# Plasma eicosanoids of Pirc rats fed naproxen, EPA free acid or TP-252

Male Apc-mutant F344 Pirc rats were fed a control diet or diets with naproxen, EPA free acid, or TP-252 (a stabilized EPA) at two doses, each EPA source alone or with naproxen, for 20 weeks. Oxylipins in plasma were quantified by targeted LC-MS/MS. Dietary EPA feeds the lipoxygenase, cyclooxygenase and cytochrome P450 pathways that otherwise act mostly on arachidonic acid.

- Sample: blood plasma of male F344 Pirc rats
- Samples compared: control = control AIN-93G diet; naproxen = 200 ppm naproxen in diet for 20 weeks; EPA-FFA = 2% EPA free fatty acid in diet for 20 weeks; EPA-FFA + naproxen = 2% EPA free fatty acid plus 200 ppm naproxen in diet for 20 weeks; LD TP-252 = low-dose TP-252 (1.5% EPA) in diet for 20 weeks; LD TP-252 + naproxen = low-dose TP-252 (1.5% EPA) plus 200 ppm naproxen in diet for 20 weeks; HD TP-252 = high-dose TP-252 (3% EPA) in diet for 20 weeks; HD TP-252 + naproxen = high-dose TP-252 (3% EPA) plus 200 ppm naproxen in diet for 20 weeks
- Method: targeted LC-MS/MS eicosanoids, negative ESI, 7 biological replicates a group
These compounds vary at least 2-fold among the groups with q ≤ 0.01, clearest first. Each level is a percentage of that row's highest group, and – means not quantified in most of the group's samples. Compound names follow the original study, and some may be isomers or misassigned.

molecule,control,naproxen,EPA-FFA,EPA-FFA + naproxen,LD TP-252,LD TP-252 + naproxen,HD TP-252,HD TP-252 + naproxen
PGE3,<1,2,27,61,31,34,100,51
8(9)-EpETE,3,4,61,76,71,46,100,81
11(12)-EpETE,3,3,52,74,73,83,100,86
RvE2,2,5,48,82,69,62,100,66
5-HEPE,4,5,58,76,77,58,100,84
9-HEPE,3,5,46,75,75,78,100,81
Lipoxin A5,3,3,29,55,37,35,100,57
12-HEPE,4,4,58,88,78,100,100,99
LTB5,4,3,69,93,69,74,100,96
8-HEPE,4,3,46,81,81,74,100,79
14(15)-EpETE,5,4,47,70,65,77,100,78
18-HEPE,6,7,49,85,89,87,100,81
11-HEPE,6,5,52,92,90,96,100,85
15(S)-HEPE,7,7,56,86,87,94,100,83
Bicyclo-PGE2,9,9,50,79,69,69,100,98
"5,6-DiHETrE",100,97,32,41,44,34,18,14
"8,9-DiHETrE",82,100,35,38,45,40,28,12
15-OxoETE,19,12,48,58,78,87,100,79
PGJ2,12,13,39,69,62,67,100,97
Protectin D1 n-3 DPA,10,11,43,72,83,89,83,100
"11,12-DiHETrE",77,100,30,33,52,34,27,14
Maresin 1 n-3 DPA,11,11,39,64,87,65,73,100
12-oxo-LTB4,11,18,32,65,62,88,100,83
5-HETrE,100,81,23,21,27,13,10,8
15-HETE,93,100,28,42,39,40,22,14
13(S)-HOTrE(g),100,98,16,24,45,38,18,15
"14,15-DiHETrE",79,100,44,41,50,43,38,20
9-HETE,98,100,24,34,39,38,19,15
tetranor-12-HETE,76,100,19,37,42,49,34,30
8-HETE,100,88,26,44,43,36,22,17
12-HETE,99,100,29,43,34,57,22,22
5-OxoETE,100,61,34,54,44,38,20,24
iPF-VI,78,100,47,81,51,39,33,19
11-HETE,98,100,34,52,51,52,28,21
"13,14-Dihydro-15-keto PGE2",23,33,48,60,54,60,100,64
Prostaglandin A2,26,40,52,82,67,77,100,93
"8(S),15(S)-DiHETE",99,100,28,50,45,48,29,17
9(10)-EpOME,36,18,100,29,23,31,23,18
"13,14-Dihydro-15-keto PGD2",79,100,28,47,30,29,32,18
PGE2,77,100,42,82,41,41,60,23
5-HETE,100,95,51,61,74,40,35,26
"12,13-DiHOME",64,51,100,92,55,58,56,39
10-HDoHE,34,32,60,63,100,79,51,39
"19,20-DiHDPA",43,40,56,77,100,89,74,56

Many EPA-derived mediators sit at only a few percent of their maximum in control and naproxen plasma and peak with high-dose TP-252. These include the epoxides 8(9)-, 11(12)- and 14(15)-EpETE, the HEPEs, resolvin E2 and LTB5. Arachidonic acid products such as 5-, 8-, 9-, 12- and 15-HETE and the DiHETrEs are highest in the control and naproxen groups. Naproxen alone does not lower these plasma HETEs.